Urine lipids (negative-ion LC-MS) in human minimal change disease, focal segmental glomerulosclerosis and healthy controls

Focal segmental glomerulosclerosis and minimal change disease damage the kidney's filtering podocytes and commonly produce nephrotic syndrome with heavy proteinuria. Loss of lipoproteins and albumin-bound fatty acids across the leaky glomerular barrier can make urine lipid-rich. Urine from patients with either disease and from healthy individuals was analysed by reversed-phase LC-MS in negative ion mode.

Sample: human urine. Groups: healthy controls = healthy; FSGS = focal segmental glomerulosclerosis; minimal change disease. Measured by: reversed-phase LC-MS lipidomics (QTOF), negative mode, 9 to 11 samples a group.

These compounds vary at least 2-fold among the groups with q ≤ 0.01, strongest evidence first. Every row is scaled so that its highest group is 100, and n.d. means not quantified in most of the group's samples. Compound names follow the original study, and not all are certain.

| Name | healthy controls | FSGS | minimal change disease |
| --- | --- | --- | --- |
| FA 20:4 | 5 | 73 | 100 |
| PC 36:4 | 13 | 100 | 42 |
| FA 18:2 | 7 | 39 | 100 |
| SM 34:2;O2 | 25 | 100 | 85 |
| PC 36:5 | 12 | 100 | 46 |
| PC 38:4 | 15 | 100 | 38 |
| PC 38:6 | 17 | 100 | 40 |
| LPC 18:2 | 8 | 100 | 50 |
| SM 42:3;O2 | 25 | 100 | 68 |
| PC 34:3 | 22 | 100 | 68 |
| PC 36:2 | 20 | 100 | 67 |
| Cer 34:2;O2 | 18 | 70 | 100 |
| PC 38:3 | 18 | 100 | 52 |
| PC 34:2 | 20 | 100 | 63 |
| PC P-36:3 or PC O-36:4 | 20 | 100 | 39 |
| PC P-38:4 or PC O-38:5 | 19 | 100 | 49 |
| PC 36:3 | 22 | 100 | 62 |
| PG 40:8 | 13 | 40 | 100 |
| LPC 16:0 | 19 | 91 | 100 |
| Cer 42:2 | 26 | 80 | 100 |
| PC 32:0 | 15 | 26 | 100 |
| LPC 18:1 | 22 | 88 | 100 |
| Cer 42:2;O2 | 16 | 77 | 100 |

Most phosphatidylcholines reach their highest levels in FSGS urine (PC 32:0 is an exception, highest in minimal change disease), while free fatty acids (FA 20:4, FA 18:2), several ceramides and LPC 16:0 and 18:1 are highest in minimal change disease. Every row listed is lowest in healthy controls, consistent with lipids reaching urine through a leaky glomerular barrier. Urine concentration differs between people and no dilution correction is stated, so some of this spread may reflect urine dilution.